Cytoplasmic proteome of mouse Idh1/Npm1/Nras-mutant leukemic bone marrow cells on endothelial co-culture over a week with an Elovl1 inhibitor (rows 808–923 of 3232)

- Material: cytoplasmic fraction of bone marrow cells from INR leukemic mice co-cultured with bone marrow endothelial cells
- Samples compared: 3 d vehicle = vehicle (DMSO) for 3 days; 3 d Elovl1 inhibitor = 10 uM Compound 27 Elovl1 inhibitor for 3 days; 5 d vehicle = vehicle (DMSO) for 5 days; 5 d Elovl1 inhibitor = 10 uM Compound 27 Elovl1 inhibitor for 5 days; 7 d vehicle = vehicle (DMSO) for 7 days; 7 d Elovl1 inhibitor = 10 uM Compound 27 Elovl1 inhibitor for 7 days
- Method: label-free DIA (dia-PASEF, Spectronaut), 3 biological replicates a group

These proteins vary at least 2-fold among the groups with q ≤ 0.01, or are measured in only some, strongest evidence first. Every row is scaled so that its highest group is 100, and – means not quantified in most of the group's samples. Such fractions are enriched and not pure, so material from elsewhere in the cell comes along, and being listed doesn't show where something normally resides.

- Prkdc – DNA-dependent protein kinase catalytic subunit | 3 d vehicle = 100, 3 d Elovl1 inhibitor = 77, 5 d vehicle = 82, 5 d Elovl1 inhibitor = 44, 7 d vehicle = 54, 7 d Elovl1 inhibitor = 33
- Siae – Sialate O-acetylesterase | 3 d vehicle = 29, 3 d Elovl1 inhibitor = 50, 5 d vehicle = 72, 5 d Elovl1 inhibitor = 100, 7 d vehicle = 99, 7 d Elovl1 inhibitor = 92
- Ccr1 – C-C chemokine receptor type 1 | 3 d vehicle = 33, 3 d Elovl1 inhibitor = 27, 5 d vehicle = 70, 5 d Elovl1 inhibitor = 56, 7 d vehicle = 100, 7 d Elovl1 inhibitor = 76
- Snrpg – Small nuclear ribonucleoprotein G | 3 d vehicle = 100, 3 d Elovl1 inhibitor = 93, 5 d vehicle = 84, 5 d Elovl1 inhibitor = 56, 7 d vehicle = 54, 7 d Elovl1 inhibitor = 34
- Mrto4 – mRNA turnover protein 4 homolog | 3 d vehicle = 100, 3 d Elovl1 inhibitor = 95, 5 d vehicle = 82, 5 d Elovl1 inhibitor = 54, 7 d vehicle = 56, 7 d Elovl1 inhibitor = 34
- Pid1 – PTB-containing, cubilin and LRP1-interacting protein | 3 d vehicle = 24, 3 d Elovl1 inhibitor = 38, 5 d vehicle = 35, 5 d Elovl1 inhibitor = 90, 7 d vehicle = 100, 7 d Elovl1 inhibitor = 84
- Htatip2 – Protein HTATIP2 | 3 d vehicle = 34, 3 d Elovl1 inhibitor = 43, 5 d vehicle = 44, 5 d Elovl1 inhibitor = 72, 7 d vehicle = 72, 7 d Elovl1 inhibitor = 100
- Cdc40 – Pre-mRNA-processing factor 17 | 3 d vehicle = 100, 3 d Elovl1 inhibitor = 69, 5 d vehicle = 94, 5 d Elovl1 inhibitor = 40, 7 d vehicle = 54, 7 d Elovl1 inhibitor = 31
- Cryab – Alpha-crystallin B chain | 3 d vehicle = 23, 3 d Elovl1 inhibitor = 17, 5 d vehicle = 100, 5 d Elovl1 inhibitor = 35, 7 d vehicle = 84, 7 d Elovl1 inhibitor = 60
- Noc4l – Nucleolar complex protein 4 homolog | 3 d vehicle = 88, 3 d Elovl1 inhibitor = 100, 5 d vehicle = 56, 5 d Elovl1 inhibitor = 41, 7 d vehicle = 33, 7 d Elovl1 inhibitor = 30
- Ifitm3 – Interferon-induced transmembrane protein 3 | 3 d vehicle = 56, 3 d Elovl1 inhibitor = 100, 5 d vehicle = 26, 5 d Elovl1 inhibitor = 89, 7 d vehicle = 31, 7 d Elovl1 inhibitor = 68
- Ptk2b – Protein-tyrosine kinase 2-beta | 3 d vehicle = 38, 3 d Elovl1 inhibitor = 40, 5 d vehicle = 53, 5 d Elovl1 inhibitor = 76, 7 d vehicle = 85, 7 d Elovl1 inhibitor = 100
- Gab1 – GRB2-associated-binding protein 1 | 3 d vehicle = 31, 3 d Elovl1 inhibitor = 28, 5 d vehicle = 61, 5 d Elovl1 inhibitor = 66, 7 d vehicle = 100, 7 d Elovl1 inhibitor = 96
- Acot13 – Acyl-coenzyme A thioesterase 13 | 3 d vehicle = 67, 3 d Elovl1 inhibitor = 100, 5 d vehicle = 49, 5 d Elovl1 inhibitor = 37, 7 d vehicle = 20, 7 d Elovl1 inhibitor = 36
- Dna2 – DNA replication ATP-dependent helicase/nuclease DNA2 | 3 d vehicle = 99, 3 d Elovl1 inhibitor = 100, 5 d vehicle = 67, 5 d Elovl1 inhibitor = 64, 7 d vehicle = 47, 7 d Elovl1 inhibitor = 31
- Nol3 – Nucleolar protein 3 | 3 d vehicle = 30, 3 d Elovl1 inhibitor = 35, 5 d vehicle = 70, 5 d Elovl1 inhibitor = 59, 7 d vehicle = 100, 7 d Elovl1 inhibitor = 94
- Lsm14b – Protein LSM14 homolog B | 3 d vehicle = 100, 3 d Elovl1 inhibitor = 81, 5 d vehicle = 69, 5 d Elovl1 inhibitor = 55, 7 d vehicle = 47, 7 d Elovl1 inhibitor = 30
- Skp2 – S-phase kinase-associated protein 2 | 3 d vehicle = 100, 3 d Elovl1 inhibitor = 86, 5 d vehicle = 25, 5 d Elovl1 inhibitor = 26, 7 d vehicle = 9, 7 d Elovl1 inhibitor = 14
- Lpin2 – Phosphatidate phosphatase LPIN2 | 3 d vehicle = 32, 3 d Elovl1 inhibitor = 34, 5 d vehicle = 36, 5 d Elovl1 inhibitor = 65, 7 d vehicle = 61, 7 d Elovl1 inhibitor = 100
- Prpf38a – Pre-mRNA-splicing factor 38A | 3 d vehicle = 100, 3 d Elovl1 inhibitor = 88, 5 d vehicle = 78, 5 d Elovl1 inhibitor = 50, 7 d vehicle = 54, 7 d Elovl1 inhibitor = 29
- Gpi – Glucose-6-phosphate isomerase | 3 d vehicle = 37, 3 d Elovl1 inhibitor = 38, 5 d vehicle = 66, 5 d Elovl1 inhibitor = 66, 7 d vehicle = 100, 7 d Elovl1 inhibitor = 86
- Pacs2 – Phosphofurin acidic cluster sorting protein 2 | 3 d vehicle = 38, 3 d Elovl1 inhibitor = 43, 5 d vehicle = 44, 5 d Elovl1 inhibitor = 67, 7 d vehicle = 80, 7 d Elovl1 inhibitor = 100
- Ass1 – Argininosuccinate synthase | 3 d vehicle = 41, 3 d Elovl1 inhibitor = 40, 5 d vehicle = 48, 5 d Elovl1 inhibitor = 75, 7 d vehicle = 68, 7 d Elovl1 inhibitor = 100
- Znf746 – Zinc finger protein 746 | 3 d vehicle = 100, 3 d Elovl1 inhibitor = 72, 5 d vehicle = 41, 5 d Elovl1 inhibitor = 34, 7 d vehicle = 19, 7 d Elovl1 inhibitor = –
- Coil – Coilin | 3 d vehicle = 100, 3 d Elovl1 inhibitor = 70, 5 d vehicle = 80, 5 d Elovl1 inhibitor = 45, 7 d vehicle = 53, 7 d Elovl1 inhibitor = 27
- Numa1 – Nuclear mitotic apparatus protein 1 | 3 d vehicle = 100, 3 d Elovl1 inhibitor = 92, 5 d vehicle = 74, 5 d Elovl1 inhibitor = 40, 7 d vehicle = 55, 7 d Elovl1 inhibitor = 28
- Nsl1 – Kinetochore-associated protein NSL1 homolog | 3 d vehicle = 100, 3 d Elovl1 inhibitor = 79, 5 d vehicle = 58, 5 d Elovl1 inhibitor = 38, 7 d vehicle = 31, 7 d Elovl1 inhibitor = 18
- Ctsl – Procathepsin L | 3 d vehicle = 28, 3 d Elovl1 inhibitor = 49, 5 d vehicle = 46, 5 d Elovl1 inhibitor = 75, 7 d vehicle = 66, 7 d Elovl1 inhibitor = 100
- Pip5k1c – Phosphatidylinositol 4-phosphate 5-kinase type-1 gamma | 3 d vehicle = 27, 3 d Elovl1 inhibitor = 41, 5 d vehicle = 38, 5 d Elovl1 inhibitor = 86, 7 d vehicle = 59, 7 d Elovl1 inhibitor = 100
- Nr2f6 – Nuclear receptor subfamily 2 group F member 6 | 3 d vehicle = 39, 3 d Elovl1 inhibitor = 47, 5 d vehicle = 18, 5 d Elovl1 inhibitor = 36, 7 d vehicle = 100, 7 d Elovl1 inhibitor = –
- Polr1e – DNA-directed RNA polymerase I subunit RPA49 | 3 d vehicle = 100, 3 d Elovl1 inhibitor = 96, 5 d vehicle = 73, 5 d Elovl1 inhibitor = 46, 7 d vehicle = 45, 7 d Elovl1 inhibitor = 29
- Ptgr1 – Prostaglandin reductase 1 | 3 d vehicle = 48, 3 d Elovl1 inhibitor = 40, 5 d vehicle = 73, 5 d Elovl1 inhibitor = 65, 7 d vehicle = 100, 7 d Elovl1 inhibitor = 91
- Rbm26 – RNA-binding protein 26 | 3 d vehicle = 100, 3 d Elovl1 inhibitor = 75, 5 d vehicle = 79, 5 d Elovl1 inhibitor = 49, 7 d vehicle = 55, 7 d Elovl1 inhibitor = 30
- QNG1 – Queuosine 5'-phosphate N-glycosylase/hydrolase | 3 d vehicle = 37, 3 d Elovl1 inhibitor = 39, 5 d vehicle = 49, 5 d Elovl1 inhibitor = 67, 7 d vehicle = 68, 7 d Elovl1 inhibitor = 100
- Tfe3 – Transcription factor E3 | 3 d vehicle = 29, 3 d Elovl1 inhibitor = 31, 5 d vehicle = 39, 5 d Elovl1 inhibitor = 73, 7 d vehicle = 69, 7 d Elovl1 inhibitor = 100
- Pold3 – DNA polymerase delta subunit 3 | 3 d vehicle = 100, 3 d Elovl1 inhibitor = 71, 5 d vehicle = 74, 5 d Elovl1 inhibitor = 42, 7 d vehicle = 49, 7 d Elovl1 inhibitor = 33
- Sf3b1 – Splicing factor 3B subunit 1 | 3 d vehicle = 100, 3 d Elovl1 inhibitor = 83, 5 d vehicle = 79, 5 d Elovl1 inhibitor = 50, 7 d vehicle = 55, 7 d Elovl1 inhibitor = 32
- Acsbg1 – Long-chain-fatty-acid--CoA ligase ACSBG1 | 3 d vehicle = 20, 3 d Elovl1 inhibitor = 37, 5 d vehicle = 39, 5 d Elovl1 inhibitor = 94, 7 d vehicle = 41, 7 d Elovl1 inhibitor = 100
- Pitpna – Phosphatidylinositol transfer protein alpha isoform | 3 d vehicle = 48, 3 d Elovl1 inhibitor = 41, 5 d vehicle = 58, 5 d Elovl1 inhibitor = 68, 7 d vehicle = 87, 7 d Elovl1 inhibitor = 100
- Fyb1 – FYN-binding protein 1 | 3 d vehicle = 39, 3 d Elovl1 inhibitor = 38, 5 d vehicle = 48, 5 d Elovl1 inhibitor = 77, 7 d vehicle = 94, 7 d Elovl1 inhibitor = 100
- Lrrc25 – Leucine-rich repeat-containing protein 25 | 3 d vehicle = 29, 3 d Elovl1 inhibitor = 46, 5 d vehicle = 57, 5 d Elovl1 inhibitor = 100, 7 d vehicle = 94, 7 d Elovl1 inhibitor = 91
- Plekho1 – Pleckstrin homology domain-containing family O member 1 | 3 d vehicle = 27, 3 d Elovl1 inhibitor = 43, 5 d vehicle = 33, 5 d Elovl1 inhibitor = 84, 7 d vehicle = 53, 7 d Elovl1 inhibitor = 100
- Cebpa – CCAAT/enhancer-binding protein alpha | 3 d vehicle = 90, 3 d Elovl1 inhibitor = 100, 5 d vehicle = 66, 5 d Elovl1 inhibitor = 36, 7 d vehicle = 42, 7 d Elovl1 inhibitor = 27
- Cyp4f3 – Cytochrome P450 4F3 | 3 d vehicle = 18, 3 d Elovl1 inhibitor = 34, 5 d vehicle = 39, 5 d Elovl1 inhibitor = 48, 7 d vehicle = 66, 7 d Elovl1 inhibitor = 100
- Rb1 – Retinoblastoma-associated protein | 3 d vehicle = 100, 3 d Elovl1 inhibitor = 84, 5 d vehicle = 61, 5 d Elovl1 inhibitor = 51, 7 d vehicle = 45, 7 d Elovl1 inhibitor = 30
- Cpsf2 – Cleavage and polyadenylation specificity factor subunit 2 | 3 d vehicle = 100, 3 d Elovl1 inhibitor = 81, 5 d vehicle = 59, 5 d Elovl1 inhibitor = 47, 7 d vehicle = 45, 7 d Elovl1 inhibitor = 37
- Pno1 – RNA-binding protein PNO1 | 3 d vehicle = 92, 3 d Elovl1 inhibitor = 100, 5 d vehicle = 66, 5 d Elovl1 inhibitor = 57, 7 d vehicle = 41, 7 d Elovl1 inhibitor = 34
- Lin37 – Protein lin-37 homolog | 3 d vehicle = 100, 3 d Elovl1 inhibitor = 85, 5 d vehicle = 83, 5 d Elovl1 inhibitor = 49, 7 d vehicle = 30, 7 d Elovl1 inhibitor = 21
- Cmas – N-acylneuraminate cytidylyltransferase | 3 d vehicle = 89, 3 d Elovl1 inhibitor = 100, 5 d vehicle = 48, 5 d Elovl1 inhibitor = 56, 7 d vehicle = 35, 7 d Elovl1 inhibitor = 31
- Atr – Serine/threonine-protein kinase ATR | 3 d vehicle = 100, 3 d Elovl1 inhibitor = 73, 5 d vehicle = 78, 5 d Elovl1 inhibitor = 42, 7 d vehicle = 46, 7 d Elovl1 inhibitor = 30
- Alox5ap – Arachidonate 5-lipoxygenase-activating protein | 3 d vehicle = 15, 3 d Elovl1 inhibitor = 34, 5 d vehicle = 24, 5 d Elovl1 inhibitor = 34, 7 d vehicle = 40, 7 d Elovl1 inhibitor = 100
- Rab8b – Ras-related protein Rab-8B | 3 d vehicle = 28, 3 d Elovl1 inhibitor = 31, 5 d vehicle = 40, 5 d Elovl1 inhibitor = 56, 7 d vehicle = 61, 7 d Elovl1 inhibitor = 100
- St3gal1 – CMP-N-acetylneuraminate-beta-galactosamide-alpha-2,3-sialyltransferase 1 | 3 d vehicle = 24, 3 d Elovl1 inhibitor = 42, 5 d vehicle = 28, 5 d Elovl1 inhibitor = 71, 7 d vehicle = 47, 7 d Elovl1 inhibitor = 100
- Arsk – Arylsulfatase K | 3 d vehicle = 29, 3 d Elovl1 inhibitor = 48, 5 d vehicle = 59, 5 d Elovl1 inhibitor = 71, 7 d vehicle = 92, 7 d Elovl1 inhibitor = 100
- Sash1 – SAM and SH3 domain-containing protein 1 | 3 d vehicle = 37, 3 d Elovl1 inhibitor = 48, 5 d vehicle = 58, 5 d Elovl1 inhibitor = 91, 7 d vehicle = 71, 7 d Elovl1 inhibitor = 100
- Donson – Protein downstream neighbor of Son | 3 d vehicle = 87, 3 d Elovl1 inhibitor = 100, 5 d vehicle = 27, 5 d Elovl1 inhibitor = 36, 7 d vehicle = 22, 7 d Elovl1 inhibitor = –
- Tube1 – Tubulin epsilon chain | 3 d vehicle = 100, 3 d Elovl1 inhibitor = 76, 5 d vehicle = 77, 5 d Elovl1 inhibitor = 56, 7 d vehicle = 50, 7 d Elovl1 inhibitor = 32
- Orc6 – Origin recognition complex subunit 6 | 3 d vehicle = 100, 3 d Elovl1 inhibitor = 67, 5 d vehicle = 34, 5 d Elovl1 inhibitor = 35, 7 d vehicle = 19, 7 d Elovl1 inhibitor = 26
- Smad1 – Mothers against decapentaplegic homolog 1 | 3 d vehicle = 100, 3 d Elovl1 inhibitor = 89, 5 d vehicle = 77, 5 d Elovl1 inhibitor = 57, 7 d vehicle = 57, 7 d Elovl1 inhibitor = 34
- Ptprc – Receptor-type tyrosine-protein phosphatase C | 3 d vehicle = 30, 3 d Elovl1 inhibitor = 35, 5 d vehicle = 48, 5 d Elovl1 inhibitor = 71, 7 d vehicle = 72, 7 d Elovl1 inhibitor = 100
- Parp3 – Protein mono-ADP-ribosyltransferase PARP3 | 3 d vehicle = 37, 3 d Elovl1 inhibitor = 37, 5 d vehicle = 53, 5 d Elovl1 inhibitor = 62, 7 d vehicle = 82, 7 d Elovl1 inhibitor = 100
- Gprasp3 – G protein-coupled receptor associated sorting protein 3 | 3 d vehicle = 19, 3 d Elovl1 inhibitor = 22, 5 d vehicle = 20, 5 d Elovl1 inhibitor = 30, 7 d vehicle = 35, 7 d Elovl1 inhibitor = 100
- Bcas2 – Pre-mRNA-splicing factor SPF27 | 3 d vehicle = 100, 3 d Elovl1 inhibitor = 74, 5 d vehicle = 66, 5 d Elovl1 inhibitor = 43, 7 d vehicle = 48, 7 d Elovl1 inhibitor = 31
- Fcgr4 – Low affinity immunoglobulin gamma Fc region receptor III-A | 3 d vehicle = 16, 3 d Elovl1 inhibitor = 15, 5 d vehicle = 23, 5 d Elovl1 inhibitor = 44, 7 d vehicle = 52, 7 d Elovl1 inhibitor = 100
- Fabp5 – Fatty acid-binding protein 5 | 3 d vehicle = 32, 3 d Elovl1 inhibitor = 29, 5 d vehicle = 42, 5 d Elovl1 inhibitor = 42, 7 d vehicle = 40, 7 d Elovl1 inhibitor = 100
- Ddx49 – Probable ATP-dependent RNA helicase DDX49 | 3 d vehicle = 100, 3 d Elovl1 inhibitor = 98, 5 d vehicle = 63, 5 d Elovl1 inhibitor = 51, 7 d vehicle = 48, 7 d Elovl1 inhibitor = 33
- Bmx – Cytoplasmic tyrosine-protein kinase BMX | 3 d vehicle = 53, 3 d Elovl1 inhibitor = 35, 5 d vehicle = 100, 5 d Elovl1 inhibitor = 53, 7 d vehicle = 85, 7 d Elovl1 inhibitor = 35
- Wdr74 – WD repeat-containing protein 74 | 3 d vehicle = 100, 3 d Elovl1 inhibitor = 97, 5 d vehicle = 51, 5 d Elovl1 inhibitor = 46, 7 d vehicle = 41, 7 d Elovl1 inhibitor = 30
- Iqgap2 – Ras GTPase-activating-like protein IQGAP2 | 3 d vehicle = 100, 3 d Elovl1 inhibitor = 59, 5 d vehicle = 69, 5 d Elovl1 inhibitor = 40, 7 d vehicle = 56, 7 d Elovl1 inhibitor = 40
- Ubap2 – Ubiquitin-associated protein 2 | 3 d vehicle = 100, 3 d Elovl1 inhibitor = 84, 5 d vehicle = 66, 5 d Elovl1 inhibitor = 58, 7 d vehicle = 47, 7 d Elovl1 inhibitor = 28
- Gvin1 – Interferon-induced very large GTPase 1 | 3 d vehicle = 36, 3 d Elovl1 inhibitor = 53, 5 d vehicle = 41, 5 d Elovl1 inhibitor = 100, 7 d vehicle = 61, 7 d Elovl1 inhibitor = 100
- Mybbp1a – Myb-binding protein 1A | 3 d vehicle = 100, 3 d Elovl1 inhibitor = 93, 5 d vehicle = 60, 5 d Elovl1 inhibitor = 46, 7 d vehicle = 36, 7 d Elovl1 inhibitor = 28
- Tdp1 – Tyrosyl-DNA phosphodiesterase 1 | 3 d vehicle = 100, 3 d Elovl1 inhibitor = 81, 5 d vehicle = 69, 5 d Elovl1 inhibitor = 43, 7 d vehicle = 48, 7 d Elovl1 inhibitor = 30
- Mfap1a/Mfap1b – Microfibrillar-associated protein 1A | 3 d vehicle = 100, 3 d Elovl1 inhibitor = 84, 5 d vehicle = 68, 5 d Elovl1 inhibitor = 49, 7 d vehicle = 48, 7 d Elovl1 inhibitor = 31
- Uhrf1 – E3 ubiquitin-protein ligase UHRF1 | 3 d vehicle = 79, 3 d Elovl1 inhibitor = 100, 5 d vehicle = 39, 5 d Elovl1 inhibitor = 42, 7 d vehicle = 22, 7 d Elovl1 inhibitor = 21
- Smarca5 – SWI/SNF-related matrix-associated actin-dependent regulator of chromatin subfamily A member 5 | 3 d vehicle = 93, 3 d Elovl1 inhibitor = 100, 5 d vehicle = 44, 5 d Elovl1 inhibitor = 46, 7 d vehicle = 23, 7 d Elovl1 inhibitor = 32
- Cdk4 – Cyclin-dependent kinase 4 | 3 d vehicle = 100, 3 d Elovl1 inhibitor = 96, 5 d vehicle = 55, 5 d Elovl1 inhibitor = 49, 7 d vehicle = 36, 7 d Elovl1 inhibitor = 32
- Clk3 – Dual specificity protein kinase CLK3 | 3 d vehicle = 100, 3 d Elovl1 inhibitor = 89, 5 d vehicle = 81, 5 d Elovl1 inhibitor = 53, 7 d vehicle = 57, 7 d Elovl1 inhibitor = 31
- Shmt2 – Serine hydroxymethyltransferase, mitochondrial | 3 d vehicle = 56, 3 d Elovl1 inhibitor = 70, 5 d vehicle = 100, 5 d Elovl1 inhibitor = 55, 7 d vehicle = 29, 7 d Elovl1 inhibitor = 25
- Ttyh3 – Protein tweety homolog 3 | 3 d vehicle = 50, 3 d Elovl1 inhibitor = 73, 5 d vehicle = 33, 5 d Elovl1 inhibitor = 80, 7 d vehicle = 30, 7 d Elovl1 inhibitor = 100
- Ydjc – Carbohydrate deacetylase | 3 d vehicle = 100, 3 d Elovl1 inhibitor = 72, 5 d vehicle = 70, 5 d Elovl1 inhibitor = 46, 7 d vehicle = 59, 7 d Elovl1 inhibitor = 34
- Foxk2 – Forkhead box protein K2 | 3 d vehicle = 100, 3 d Elovl1 inhibitor = 77, 5 d vehicle = 65, 5 d Elovl1 inhibitor = 47, 7 d vehicle = 39, 7 d Elovl1 inhibitor = 29
- Cdk19 – Cyclin-dependent kinase 19 | 3 d vehicle = 100, 3 d Elovl1 inhibitor = 61, 5 d vehicle = 81, 5 d Elovl1 inhibitor = 33, 7 d vehicle = 68, 7 d Elovl1 inhibitor = 34
- C1qc – Complement C1q subcomponent subunit C | 3 d vehicle = 15, 3 d Elovl1 inhibitor = 24, 5 d vehicle = 16, 5 d Elovl1 inhibitor = 47, 7 d vehicle = 37, 7 d Elovl1 inhibitor = 100
- Tmsb4x – Thymosin beta-4 | 3 d vehicle = 33, 3 d Elovl1 inhibitor = 29, 5 d vehicle = 45, 5 d Elovl1 inhibitor = 67, 7 d vehicle = 70, 7 d Elovl1 inhibitor = 100
- Lama5 – Laminin subunit alpha-5 | 3 d vehicle = 37, 3 d Elovl1 inhibitor = 67, 5 d vehicle = 29, 5 d Elovl1 inhibitor = 77, 7 d vehicle = 31, 7 d Elovl1 inhibitor = 100
- Rbm17 – Splicing factor 45 | 3 d vehicle = 100, 3 d Elovl1 inhibitor = 84, 5 d vehicle = 78, 5 d Elovl1 inhibitor = 59, 7 d vehicle = 52, 7 d Elovl1 inhibitor = 31
- Taf5l – TAF5-like RNA polymerase II p300/CBP-associated factor-associated factor 65 kDa subunit 5L | 3 d vehicle = 100, 3 d Elovl1 inhibitor = 88, 5 d vehicle = 75, 5 d Elovl1 inhibitor = 44, 7 d vehicle = 51, 7 d Elovl1 inhibitor = 33
- Eno1 – Alpha-enolase | 3 d vehicle = 42, 3 d Elovl1 inhibitor = 42, 5 d vehicle = 66, 5 d Elovl1 inhibitor = 72, 7 d vehicle = 100, 7 d Elovl1 inhibitor = 100
- Sestd1 – SEC14 domain and spectrin repeat-containing protein 1 | 3 d vehicle = 36, 3 d Elovl1 inhibitor = 39, 5 d vehicle = 31, 5 d Elovl1 inhibitor = 78, 7 d vehicle = 58, 7 d Elovl1 inhibitor = 100
- Galnt6 – Polypeptide N-acetylgalactosaminyltransferase 6 | 3 d vehicle = 36, 3 d Elovl1 inhibitor = 45, 5 d vehicle = 62, 5 d Elovl1 inhibitor = 80, 7 d vehicle = 94, 7 d Elovl1 inhibitor = 100
- Syne1 – Nesprin-1 | 3 d vehicle = 31, 3 d Elovl1 inhibitor = 40, 5 d vehicle = 39, 5 d Elovl1 inhibitor = 63, 7 d vehicle = 50, 7 d Elovl1 inhibitor = 100
- Fam185a – Protein FAM185A | 3 d vehicle = 25, 3 d Elovl1 inhibitor = 31, 5 d vehicle = 51, 5 d Elovl1 inhibitor = 72, 7 d vehicle = 97, 7 d Elovl1 inhibitor = 100
- Nudt21 – Cleavage and polyadenylation specificity factor subunit 5 | 3 d vehicle = 100, 3 d Elovl1 inhibitor = 92, 5 d vehicle = 88, 5 d Elovl1 inhibitor = 65, 7 d vehicle = 49, 7 d Elovl1 inhibitor = 33
- Rpa1 – Replication protein A 70 kDa DNA-binding subunit | 3 d vehicle = 100, 3 d Elovl1 inhibitor = 80, 5 d vehicle = 77, 5 d Elovl1 inhibitor = 48, 7 d vehicle = 53, 7 d Elovl1 inhibitor = 35
- Polr1g – DNA-directed RNA polymerase I subunit RPA34 | 3 d vehicle = 100, 3 d Elovl1 inhibitor = 91, 5 d vehicle = 73, 5 d Elovl1 inhibitor = 45, 7 d vehicle = 51, 7 d Elovl1 inhibitor = 30
- Pgam1 – Phosphoglycerate mutase 1 | 3 d vehicle = 42, 3 d Elovl1 inhibitor = 41, 5 d vehicle = 63, 5 d Elovl1 inhibitor = 68, 7 d vehicle = 88, 7 d Elovl1 inhibitor = 100
- Kansl2 – KAT8 regulatory NSL complex subunit 2 | 3 d vehicle = 100, 3 d Elovl1 inhibitor = 83, 5 d vehicle = 57, 5 d Elovl1 inhibitor = 41, 7 d vehicle = 40, 7 d Elovl1 inhibitor = 27
- Ren1 – Renin-1 | 3 d vehicle = 44, 3 d Elovl1 inhibitor = 100, 5 d vehicle = 41, 5 d Elovl1 inhibitor = 98, 7 d vehicle = 21, 7 d Elovl1 inhibitor = 79
- Septin6 – Septin-6 | 3 d vehicle = 100, 3 d Elovl1 inhibitor = 83, 5 d vehicle = 70, 5 d Elovl1 inhibitor = 62, 7 d vehicle = 54, 7 d Elovl1 inhibitor = 36
- Sqstm1 – Sequestosome-1 | 3 d vehicle = 40, 3 d Elovl1 inhibitor = 46, 5 d vehicle = 39, 5 d Elovl1 inhibitor = 100, 7 d vehicle = 45, 7 d Elovl1 inhibitor = 91
- Cenpq – Centromere protein Q | 3 d vehicle = 100, 3 d Elovl1 inhibitor = 81, 5 d vehicle = 56, 5 d Elovl1 inhibitor = 37, 7 d vehicle = 29, 7 d Elovl1 inhibitor = 14
- Efhd2 – EF-hand domain-containing protein D2 | 3 d vehicle = 47, 3 d Elovl1 inhibitor = 37, 5 d vehicle = 57, 5 d Elovl1 inhibitor = 66, 7 d vehicle = 84, 7 d Elovl1 inhibitor = 100
- Snrpb – Small nuclear ribonucleoprotein-associated protein B | 3 d vehicle = 100, 3 d Elovl1 inhibitor = 82, 5 d vehicle = 77, 5 d Elovl1 inhibitor = 52, 7 d vehicle = 49, 7 d Elovl1 inhibitor = 33
- Actc1 – Actin, alpha cardiac muscle 1 | 3 d vehicle = 37, 3 d Elovl1 inhibitor = 40, 5 d vehicle = 52, 5 d Elovl1 inhibitor = 77, 7 d vehicle = 82, 7 d Elovl1 inhibitor = 100
- Brix1 – Ribosome biogenesis protein BRX1 homolog | 3 d vehicle = 67, 3 d Elovl1 inhibitor = 100, 5 d vehicle = 44, 5 d Elovl1 inhibitor = 40, 7 d vehicle = 38, 7 d Elovl1 inhibitor = 26
- Upp1 – Uridine phosphorylase 1 | 3 d vehicle = 19, 3 d Elovl1 inhibitor = 26, 5 d vehicle = 26, 5 d Elovl1 inhibitor = 64, 7 d vehicle = 69, 7 d Elovl1 inhibitor = 100
- Rab44 – Ras-related protein Rab-44 | 3 d vehicle = 68, 3 d Elovl1 inhibitor = 45, 5 d vehicle = 94, 5 d Elovl1 inhibitor = 38, 7 d vehicle = 100, 7 d Elovl1 inhibitor = 41
- Cdc27 – Cell division cycle protein 27 homolog | 3 d vehicle = 95, 3 d Elovl1 inhibitor = 100, 5 d vehicle = 61, 5 d Elovl1 inhibitor = 68, 7 d vehicle = 45, 7 d Elovl1 inhibitor = 34
- Noc2l – Nucleolar complex protein 2 homolog | 3 d vehicle = 80, 3 d Elovl1 inhibitor = 100, 5 d vehicle = 46, 5 d Elovl1 inhibitor = 45, 7 d vehicle = 35, 7 d Elovl1 inhibitor = 28
- Cenps – Centromere protein S | 3 d vehicle = 100, 3 d Elovl1 inhibitor = 68, 5 d vehicle = 26, 5 d Elovl1 inhibitor = 29, 7 d vehicle = 13, 7 d Elovl1 inhibitor = 30
- C1qtnf6 – Complement C1q tumor necrosis factor-related protein 6 | 3 d vehicle = 23, 3 d Elovl1 inhibitor = 53, 5 d vehicle = 22, 5 d Elovl1 inhibitor = 84, 7 d vehicle = –, 7 d Elovl1 inhibitor = 100
- Patz1 – POZ (BTB) and AT hook-containing zinc finger 1 | 3 d vehicle = 100, 3 d Elovl1 inhibitor = 75, 5 d vehicle = 20, 5 d Elovl1 inhibitor = 19, 7 d vehicle = –, 7 d Elovl1 inhibitor = –
- Actr3 – Actin-related protein 3 | 3 d vehicle = 44, 3 d Elovl1 inhibitor = 37, 5 d vehicle = 59, 5 d Elovl1 inhibitor = 63, 7 d vehicle = 90, 7 d Elovl1 inhibitor = 100
- Nop56 – Nucleolar protein 56 | 3 d vehicle = 100, 3 d Elovl1 inhibitor = 93, 5 d vehicle = 56, 5 d Elovl1 inhibitor = 48, 7 d vehicle = 42, 7 d Elovl1 inhibitor = 32
- Nherf1 – Na(+)/H(+) exchange regulatory cofactor NHE-RF1 | 3 d vehicle = 51, 3 d Elovl1 inhibitor = 38, 5 d vehicle = 56, 5 d Elovl1 inhibitor = 69, 7 d vehicle = 86, 7 d Elovl1 inhibitor = 100